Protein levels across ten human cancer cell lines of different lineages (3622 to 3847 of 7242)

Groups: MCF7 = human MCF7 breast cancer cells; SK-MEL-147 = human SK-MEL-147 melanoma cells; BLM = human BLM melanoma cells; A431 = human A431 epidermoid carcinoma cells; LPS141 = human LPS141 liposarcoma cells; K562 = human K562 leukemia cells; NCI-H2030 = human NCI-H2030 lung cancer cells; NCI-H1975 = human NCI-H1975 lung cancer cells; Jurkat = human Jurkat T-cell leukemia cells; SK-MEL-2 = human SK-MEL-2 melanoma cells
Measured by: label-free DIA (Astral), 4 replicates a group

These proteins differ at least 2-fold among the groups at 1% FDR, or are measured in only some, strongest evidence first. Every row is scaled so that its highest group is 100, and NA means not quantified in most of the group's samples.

Gene	Protein	MCF7	SK-MEL-147	BLM	A431	LPS141	K562	NCI-H2030	NCI-H1975	Jurkat	SK-MEL-2
ARPC2	Actin-related protein 2/3 complex subunit 2	85	100	78	67	86	30	93	78	70	88
PANK3	Pantothenate kinase 3	38	100	51	41	45	15	33	NA	41	47
CCAR1	Cell division cycle and apoptosis regulator protein 1	58	55	59	66	56	100	51	47	52	50
SMIM1	Small integral membrane protein 1	28	NA	NA	NA	NA	100	9	NA	NA	NA
RABAC1	Prenylated Rab acceptor protein 1	100	33	38	65	44	20	48	51	47	60
CKS2	Cyclin-dependent kinases regulatory subunit 2	29	40	100	13	33	11	20	38	24	39
ACLY	ATP-citrate synthase	87	63	57	71	41	70	95	51	100	54
BNIP3	BCL2/adenovirus E1B 19 kDa protein-interacting protein 3	35	4	19	11	5	NA	33	100	NA	NA
LIPA	Lysosomal acid lipase/cholesteryl ester hydrolase	18	34	17	100	41	NA	31	65	27	36
SRBD1	S1 RNA-binding domain-containing protein 1	84	79	100	76	100	50	73	48	41	81
DAP	Death-associated protein 1	37	100	31	32	40	47	45	53	26	17
RSU1	Ras suppressor protein 1	51	29	19	8	39	8	100	39	46	19
CLCN3	H(+)/Cl(-) exchange transporter 3	34	32	40	41	68	98	42	45	83	100
FRMD6	FERM domain-containing protein 6	24	93	81	52	100	NA	75	57	NA	81
CSNK2A1	Casein kinase II subunit alpha	58	100	69	78	71	40	51	85	94	83
NME2/NME2P1	Nucleoside diphosphate kinase B	100	45	44	68	49	34	38	52	42	48
MAPK7	Mitogen-activated protein kinase 7	44	38	50	19	47	19	64	78	38	100
MRPL12	Large ribosomal subunit protein bL12m	95	73	47	81	59	100	65	48	37	65
INTS13	Integrator complex subunit 13	87	44	65	52	69	100	91	65	89	54
PRMT7	Protein arginine N-methyltransferase 7	34	72	98	54	50	100	66	59	60	70
NME6	Nucleoside diphosphate kinase 6	44	54	83	33	45	100	39	88	25	100
TMA7	Translation machinery-associated protein 7	41	85	54	40	100	27	84	60	58	55
GTSF1	Gametocyte-specific factor 1	NA	NA	NA	NA	NA	100	NA	NA	14	32
ATP2A1	Sarcoplasmic/endoplasmic reticulum calcium ATPase 1	100	NA	NA	NA	NA	NA	NA	NA	6	NA
PLBD1	Phospholipase B-like 1	NA	NA	NA	19	14	15	NA	NA	NA	100
UBL7	Ubiquitin-like protein 7	81	47	66	75	74	79	100	60	21	57
PIK3CA	Phosphatidylinositol 4,5-bisphosphate 3-kinase catalytic subunit alpha isoform	60	76	27	85	59	37	23	62	78	100
KLHL22	Kelch-like protein 22	100	18	33	48	34	36	33	59	44	25
DHRS3	Short-chain dehydrogenase/reductase 3	NA	12	NA	40	17	100	17	NA	NA	NA
RAB1A	Ras-related protein Rab-1A	100	57	51	86	80	74	96	45	39	64
HVCN1	Voltage-gated hydrogen channel 1	NA	NA	NA	NA	NA	7	NA	NA	100	NA
CHP1	Calcineurin B homologous protein 1	57	85	30	55	53	46	100	45	23	49
CLMN	Calmin	100	50	77	96	42	NA	73	NA	27	69
SH3D19	SH3 domain-containing protein 19	23	69	19	80	47	NA	37	89	NA	100
IRF5	Interferon regulatory factor 5	34	NA	NA	100	NA	NA	8	NA	NA	NA
GDPD3	Lysophospholipase D GDPD3	100	NA	NA	19	NA	NA	NA	NA	NA	NA
TXNIP	Thioredoxin-interacting protein	42	20	NA	19	NA	30	NA	100	19	NA
IKZF1	DNA-binding protein Ikaros	NA	NA	NA	NA	NA	17	NA	NA	100	NA
NAPA	Alpha-soluble NSF attachment protein	62	64	100	46	71	40	47	43	57	46
DCAF4	DDB1- and CUL4-associated factor 4	96	72	99	100	36	26	60	87	82	36
ZBTB21	Zinc finger and BTB domain-containing protein 21	56	100	71	35	64	54	39	60	63	72
STIP1	Stress-induced-phosphoprotein 1	63	83	70	77	90	100	56	65	97	43
BRMS1	Breast cancer metastasis-suppressor 1	51	42	29	54	55	56	32	37	100	31
PCF11	Pre-mRNA cleavage complex 2 protein Pcf11	62	69	99	48	60	100	85	64	95	42
HSPH1	Heat shock protein 105 kDa	65	100	60	89	71	48	51	48	62	50
NAA16	N-alpha-acetyltransferase 16, NatA auxiliary subunit	58	100	53	69	46	41	66	27	81	33
CENPC	Centromere protein C	47	43	43	32	47	100	40	44	42	35
RABGAP1L	Rab GTPase-activating protein 1-like	33	26	49	74	58	46	77	63	100	59
PDAP1	28 kDa heat- and acid-stable phosphoprotein	95	73	57	82	40	100	61	68	53	69
DES	Desmin	71	100	50	NA	53	NA	NA	NA	7	94
AFG2B	ATPase family gene 2 protein homolog B	40	90	66	50	60	92	100	43	86	73
STMN3	Stathmin-3	NA	NA	100	NA	16	16	31	24	29	NA
HOOK1	Protein Hook homolog 1	100	NA	NA	96	NA	NA	25	NA	NA	57
RNF114	E3 ubiquitin-protein ligase RNF114	100	97	84	49	60	48	66	46	71	70
CIRBP	Cold-inducible RNA-binding protein	66	91	27	37	100	65	64	58	55	44
GRB10	Growth factor receptor-bound protein 10	NA	25	NA	NA	35	100	NA	68	NA	33
ACSM3	Acyl-coenzyme A synthetase ACSM3, mitochondrial	NA	NA	17	11	NA	100	NA	NA	25	9
MPHOSPH6	M-phase phosphoprotein 6	46	91	93	59	41	100	56	46	64	57
UBE3A	Ubiquitin-protein ligase E3A	42	53	49	41	75	66	38	46	100	62
SSRP1	FACT complex subunit SSRP1	52	100	56	47	61	60	77	75	100	52
TSEN34	tRNA-splicing endonuclease subunit Sen34	45	54	100	75	62	34	72	56	38	60
TRIM28	Transcription intermediary factor 1-beta	100	70	55	46	57	76	60	78	63	69
ESF1	ESF1 homolog	40	100	56	50	64	46	35	68	81	47
SPATA33	Spermatogenesis-associated protein 33	97	26	58	70	33	23	58	100	36	21
WDR35	WD repeat-containing protein 35	20	30	47	55	36	NA	100	63	29	53
MORC2	ATPase MORC2	89	43	73	50	71	75	54	100	41	89
ICA1	Islet cell autoantigen 1	100	16	NA	NA	NA	37	23	NA	21	NA
NAGPA	N-acetylglucosamine-1-phosphodiester alpha-N-acetylglucosaminidase	37	31	42	58	29	22	58	37	47	100
ANKFY1	Rabankyrin-5	66	43	100	44	54	40	54	97	54	56
CS	Citrate synthase, mitochondrial	100	65	54	69	45	100	62	62	82	73
NAA15	N-alpha-acetyltransferase 15, NatA auxiliary subunit	53	79	78	66	58	98	42	71	100	87
MRPS35	Small ribosomal subunit protein mS35	70	63	79	62	40	100	63	47	75	52
STK17B	Serine/threonine-protein kinase 17B	NA	20	53	18	42	22	18	33	100	24
ZFYVE1	Zinc finger FYVE domain-containing protein 1	44	60	78	65	31	32	59	100	45	95
PTX3	Pentraxin-related protein PTX3	NA	16	22	NA	100	NA	NA	22	NA	NA
HERC5	E3 ISG15--protein ligase HERC5	NA	NA	NA	64	45	NA	16	39	59	100
PRC1	Protein regulator of cytokinesis 1	57	66	83	49	100	59	87	44	42	68
CSNK1A1	Casein kinase I isoform alpha	100	43	51	54	46	28	49	49	33	46
CPT2	Carnitine O-palmitoyltransferase 2, mitochondrial	100	67	34	66	76	78	72	86	80	59
MFN2	Mitofusin-2	58	46	85	68	72	100	88	77	34	81
TDP1	Tyrosyl-DNA phosphodiesterase 1	57	99	100	36	50	27	78	50	94	40
RELL1	RELT-like protein 1	68	66	62	69	86	NA	73	71	18	100
PRKRA	Interferon-inducible double-stranded RNA-dependent protein kinase activator A	79	68	55	50	49	84	66	75	98	100
NF1	Neurofibromin	39	49	51	100	86	59	63	94	36	49
PRKAG2	5'-AMP-activated protein kinase subunit gamma-2	NA	60	34	32	68	NA	100	65	25	NA
SHMT2	Serine hydroxymethyltransferase, mitochondrial	67	90	55	73	65	100	48	52	89	75
PDLIM4	PDZ and LIM domain protein 4	NA	100	58	39	56	16	NA	21	NA	NA
BACH1	Transcription regulator protein BACH1	29	100	58	87	95	88	30	45	40	79
FBXW5	F-box/WD repeat-containing protein 5	53	100	81	29	48	20	26	53	24	65
GARRE1	Granule associated Rac and RHOG effector protein 1	NA	100	37	37	74	63	23	16	NA	56
CLTC	Clathrin heavy chain 1	100	44	67	66	74	50	59	53	45	73
BICC1	Protein bicaudal C homolog 1	NA	26	99	NA	35	NA	100	15	NA	22
MAP3K4	Mitogen-activated protein kinase kinase kinase 4	37	38	38	43	48	100	30	52	51	46
FRMD8	FERM domain-containing protein 8	54	42	28	82	100	16	52	44	25	50
COPG2	Coatomer subunit gamma-2	98	51	44	74	56	93	65	100	74	87
DNTTIP1	Deoxynucleotidyltransferase terminal-interacting protein 1	73	71	56	77	47	28	100	68	57	36
NR3C1	Glucocorticoid receptor	41	65	91	46	67	46	29	100	15	59
PIP5K1A/PIPSL	Phosphatidylinositol 4-phosphate 5-kinase type-1 alpha	32	99	84	59	76	22	100	96	49	53
TMOD3	Tropomodulin-3	84	58	67	100	98	57	63	86	49	37
FKRP	Ribitol 5-phosphate transferase FKRP	27	39	95	40	100	26	38	24	16	55
FARP1	FERM, ARHGEF and pleckstrin domain-containing protein 1	59	70	19	NA	100	NA	35	NA	NA	65
RAB5IF	GEL complex subunit OPTI	35	48	64	100	37	41	61	40	19	63
NARS2	Asparaginyl-tRNA synthetase	50	46	55	49	41	100	36	91	72	82
NOM1	Nucleolar MIF4G domain-containing protein 1	45	44	56	60	53	58	68	69	100	89
HPS3	BLOC-2 complex member HPS3	62	45	61	100	69	30	39	77	NA	64
PMM2	Phosphomannomutase 2	99	63	55	100	49	40	31	64	63	92
RSBN1L	Lysine-specific demethylase RSBN1L	44	65	68	52	38	75	52	44	100	61
ITPKA	Inositol-trisphosphate 3-kinase A	12	14	10	11	16	100	NA	NA	14	NA
ATP6V1G1	V-type proton ATPase subunit G 1	29	65	52	44	84	72	41	41	39	100
MAGI1	Membrane-associated guanylate kinase, WW and PDZ domain-containing protein 1	40	25	21	NA	25	100	24	30	NA	24
PACSIN2	Protein kinase C and casein kinase substrate in neurons protein 2	40	49	42	86	100	63	53	71	55	41
GTPBP3	5-taurinomethyluridine-[tRNA] synthase subunit GTPB3, mitochondrial	35	31	32	9	46	64	53	50	100	59
PFDN2	Prefoldin subunit 2	38	93	93	64	91	77	100	83	59	48
GNPAT	Dihydroxyacetone phosphate acyltransferase	28	51	50	54	72	71	71	100	98	67
MMTAG2	Multiple myeloma tumor-associated protein 2	91	42	33	30	38	81	51	36	100	47
TRIQK	Triple QxxK/R motif-containing protein	100	22	23	NA	40	NA	36	20	15	35
TANC1	Protein TANC1	42	86	98	100	57	NA	93	64	44	98
PSMD5	26S proteasome non-ATPase regulatory subunit 5	70	56	62	53	45	100	51	78	49	47
HDGFL2	Hepatoma-derived growth factor-related protein 2	73	71	46	73	81	39	100	78	82	49
TEP1	Telomerase protein component 1	16	32	NA	39	38	NA	100	21	NA	NA
ARFGAP2	ADP-ribosylation factor GTPase-activating protein 2	100	83	76	65	67	83	36	82	63	64
DDX51	ATP-dependent RNA helicase DDX51	46	54	64	43	45	62	39	52	100	56
WNK1	Serine/threonine-protein kinase WNK1	42	38	61	46	100	33	28	35	83	71
UBL5	Ubiquitin-like protein 5	48	100	65	45	75	17	73	77	50	86
AKR1A1	Aldo-keto reductase family 1 member A1	55	96	39	74	91	67	85	80	57	100
MDC1	Mediator of DNA damage checkpoint protein 1	44	42	64	100	65	77	85	72	61	51
MAGEA9	Melanoma-associated antigen 9	NA	10	NA	78	NA	19	NA	NA	100	NA
NAA35	N-alpha-acetyltransferase 35, NatC auxiliary subunit	72	77	86	40	61	39	76	100	66	57
METTL13	eEF1A lysine and N-terminal methyltransferase	67	43	42	57	100	86	49	37	66	89
CDC7	Cell division cycle 7-related protein kinase	24	30	43	100	40	75	35	36	66	32
PARP1	Poly [ADP-ribose] polymerase 1	51	63	47	74	63	100	60	64	70	84
GZF1	GDNF-inducible zinc finger protein 1	67	100	53	35	43	47	15	45	41	53
GRWD1	Glutamate-rich WD repeat-containing protein 1	38	91	100	60	80	67	72	60	99	52
RAPGEF1	Rap guanine nucleotide exchange factor 1	74	38	35	33	27	42	47	56	100	66
NSUN2	RNA cytosine C(5)-methyltransferase NSUN2	57	100	56	98	61	67	83	100	58	31
PDCD2L	Programmed cell death protein 2-like	40	75	100	73	48	85	44	45	76	48
LTO1	Protein LTO1 homolog	22	27	48	59	41	17	19	55	22	100
RNGTT	mRNA-capping enzyme	92	65	100	56	78	77	82	38	71	93
VRK2	Serine/threonine-protein kinase VRK2	40	58	50	90	83	93	94	100	20	38
COQ5	2-methoxy-6-polyprenyl-1,4-benzoquinol methylase, mitochondrial	100	29	26	72	67	46	39	31	33	55
CHD8	Chromodomain-helicase-DNA-binding protein 8	82	73	47	41	60	40	100	73	75	67
BRAP	BRCA1-associated protein	41	48	53	61	41	100	27	40	50	43
GJA1	Gap junction alpha-1 protein	NA	30	NA	NA	100	NA	17	87	NA	NA
DNAJC19	Mitochondrial import inner membrane translocase subunit TIM14	34	28	35	34	28	100	28	45	39	44
NRDC	Nardilysin	56	68	78	89	77	75	100	71	58	47
RSPRY1	RING finger and SPRY domain-containing protein 1	26	48	41	42	37	37	100	63	49	32
LRRC15	Leucine-rich repeat-containing protein 15	NA	100	NA	NA	17	NA	NA	NA	NA	26
COX11	Cytochrome c oxidase assembly protein COX11, mitochondrial	100	6	12	5	10	2	9	8	17	9
EEF2	Elongation factor 2	45	74	42	58	65	43	58	100	59	54
LRRFIP2	Leucine-rich repeat flightless-interacting protein 2	35	66	100	51	81	69	51	96	58	68
TBL2	Transducin beta-like protein 2	67	37	41	58	39	78	59	100	41	52
SIAE	Sialate O-acetylesterase	93	22	32	52	40	34	100	94	23	53
GFUS	GDP-L-fucose synthase	100	80	79	81	37	63	67	52	72	57
TNFRSF10B	Tumor necrosis factor receptor superfamily member 10B	27	100	81	44	86	67	32	67	16	28
PHACTR4	Phosphatase and actin regulator 4	69	37	76	71	69	90	100	63	37	47
SIPA1L2	Signal-induced proliferation-associated 1-like protein 2	20	NA	NA	NA	10	NA	15	20	100	17
EFEMP1	EGF-containing fibulin-like extracellular matrix protein 1	NA	13	NA	55	50	NA	100	81	NA	NA
ATG16L1	Autophagy-related protein 16-1	85	48	73	71	69	52	73	84	40	100
PUS3	tRNA pseudouridine(38/39) synthase	26	83	54	26	47	67	100	70	83	47
CETN2	Centrin-2	100	55	62	93	48	37	48	74	61	29
STK11IP	Serine/threonine-protein kinase 11-interacting protein	100	49	50	33	47	30	33	43	53	56
FGF1	Fibroblast growth factor 1	NA	39	100	NA	20	NA	NA	NA	NA	15
HSPA9	Stress-70 protein, mitochondrial	58	46	70	56	75	100	71	65	49	75
FOSL1	Fos-related antigen 1	NA	100	76	99	80	11	6	58	NA	26
MAPKAPK2	MAP kinase-activated protein kinase 2	100	92	33	79	60	78	50	78	74	42
CAP1	Adenylyl cyclase-associated protein 1	57	86	76	60	77	69	86	53	46	100
ERCC4	DNA repair endonuclease XPF	44	41	86	54	92	57	62	33	70	100
MREG	Melanoregulin	100	NA	NA	NA	NA	NA	20	NA	NA	22
MTCL1	Microtubule cross-linking factor 1	39	71	100	93	84	NA	NA	69	57	21
ANKMY2	Ankyrin repeat and MYND domain-containing protein 2	41	45	65	99	45	100	70	71	76	63
DCP2	m7GpppN-mRNA hydrolase	58	38	28	32	49	100	38	27	89	45
RBPMS	RNA-binding protein with multiple splicing	96	100	NA	16	36	NA	NA	87	NA	71
HEMK2	Methyltransferase HEMK2	67	80	94	48	73	85	53	29	49	100
MGAT5	Alpha-1,6-mannosylglycoprotein 6-beta-N-acetylglucosaminyltransferase A	100	51	91	83	66	39	96	55	28	47
DHX33	ATP-dependent RNA helicase DHX33	43	80	100	73	81	48	88	57	95	62
MSL2	E3 ubiquitin-protein ligase MSL2	31	37	26	45	34	25	23	17	100	27
COMMD7	COMM domain-containing protein 7	80	89	100	79	67	32	47	53	26	73
MICU2	Calcium uptake protein 2, mitochondrial	93	59	70	47	46	35	39	100	29	53
PLXNA1	Plexin-A1	29	49	60	100	65	100	32	52	41	60
THOP1	Thimet oligopeptidase	33	52	44	56	46	59	45	100	49	54
HSD17B4	Peroxisomal multifunctional enzyme type 2	100	61	55	65	54	59	83	47	81	98
ZEB2	Zinc finger E-box-binding homeobox 2	NA	84	23	NA	70	81	NA	NA	NA	100
SEPHS1	Selenide, water dikinase 1	64	37	44	60	47	60	100	48	76	38
QTRT2	Queuine tRNA-ribosyltransferase accessory subunit 2	52	100	49	96	57	47	41	82	83	66
TAOK2	Serine/threonine-protein kinase TAO2	96	33	49	60	49	100	75	28	39	57
SCIN	Scinderin	100	NA	NA	NA	NA	10	NA	NA	NA	40
GNB2	Guanine nucleotide-binding protein G(I)/G(S)/G(T) subunit beta-2	100	48	32	59	38	28	62	60	33	48
PAPOLA	Poly(A) polymerase alpha	100	71	77	76	77	54	82	75	39	75
ASCC1	Activating signal cointegrator 1 complex subunit 1	54	34	53	53	48	44	100	52	63	40
DCAF1	DDB1- and CUL4-associated factor 1	61	100	80	71	83	59	45	52	80	84
MAGEA1	Melanoma-associated antigen 1	NA	100	NA	NA	NA	14	86	NA	NA	NA
PIK3C3	Phosphatidylinositol 3-kinase catalytic subunit type 3	33	95	100	67	45	58	64	76	73	90
CD320	CD320 antigen	22	49	51	58	48	NA	89	100	35	80
GTF2F2	General transcription factor IIF subunit 2	45	100	79	72	53	65	70	57	72	63
ATP6V1E1	V-type proton ATPase subunit E 1	36	60	51	47	78	88	50	44	56	100
CFAP20	Cilia- and flagella-associated protein 20	32	54	63	57	48	43	100	52	76	56
TOR2A	Torsin-2A	100	26	15	25	23	79	23	25	35	54
PAK1IP1	p21-activated protein kinase-interacting protein 1	32	100	68	64	58	57	92	53	45	74
ANKLE2	Ankyrin repeat and LEM domain-containing protein 2	70	65	79	49	100	47	39	42	84	44
CCNT1	Cyclin-T1	78	92	68	82	53	94	65	36	100	92
ZFPL1	Zinc finger protein-like 1	100	61	57	93	97	74	59	82	32	61
UBTF	Nucleolar transcription factor 1	74	53	47	73	55	63	75	49	100	38
ZNF592	Zinc finger protein 592	87	100	33	79	71	94	51	52	54	88
FOXP1	Forkhead box protein P1	45	62	27	NA	100	35	NA	47	NA	18
DDRGK1	DDRGK domain-containing protein 1	100	38	39	52	60	71	45	58	72	59
R3HDM4	R3H domain-containing protein 4	NA	23	51	43	46	100	85	20	31	57
RBBP4	Histone-binding protein RBBP4	54	41	57	75	85	89	41	44	100	48
LTBR	Tumor necrosis factor receptor superfamily member 3	78	63	100	64	81	15	NA	35	NA	42
PDCD2	Programmed cell death protein 2	50	29	56	73	56	100	27	32	45	49
SLC25A6	ADP/ATP translocase 3	48	44	100	39	46	45	86	61	34	67
MDK	Midkine	24	71	42	12	NA	100	NA	NA	NA	NA
PDZD8	PDZ domain-containing protein 8	46	79	29	55	61	56	49	100	53	35
MAP7	Ensconsin	100	NA	NA	65	NA	8	39	18	NA	NA
MDH1	Malate dehydrogenase, cytoplasmic	47	59	56	54	67	68	100	34	64	72
MYCBP2	E3 ubiquitin-protein ligase MYCBP2	39	51	65	56	69	61	42	52	100	40
BRPF1	Peregrin	83	87	79	34	100	76	51	52	90	73
AGA	N(4)-(beta-N-acetylglucosaminyl)-L-asparaginase	37	33	21	19	15	39	36	31	28	100
PLPP3	Phospholipid phosphatase 3	20	NA	62	75	48	NA	51	47	NA	100
NSMCE4A	Non-structural maintenance of chromosomes element 4 homolog A	57	82	30	73	71	99	63	47	100	52
NR2C2	Nuclear receptor subfamily 2 group C member 2	49	71	82	36	100	65	38	48	68	73
HYI	Putative hydroxypyruvate isomerase	NA	100	66	45	46	NA	17	38	NA	50
TOR1A	Torsin-1A	100	83	74	28	63	58	58	62	57	60
NDUFA10	NADH dehydrogenase [ubiquinone] 1 alpha subcomplex subunit 10, mitochondrial	95	66	90	75	41	81	83	70	53	100
POMT1	Protein O-mannosyl-transferase 1	100	21	21	14	21	10	33	25	NA	25
SHROOM2	Protein Shroom2	100	77	NA	NA	20	NA	NA	NA	NA	69
FZD6	Frizzled-6	65	23	35	100	72	NA	NA	27	NA	32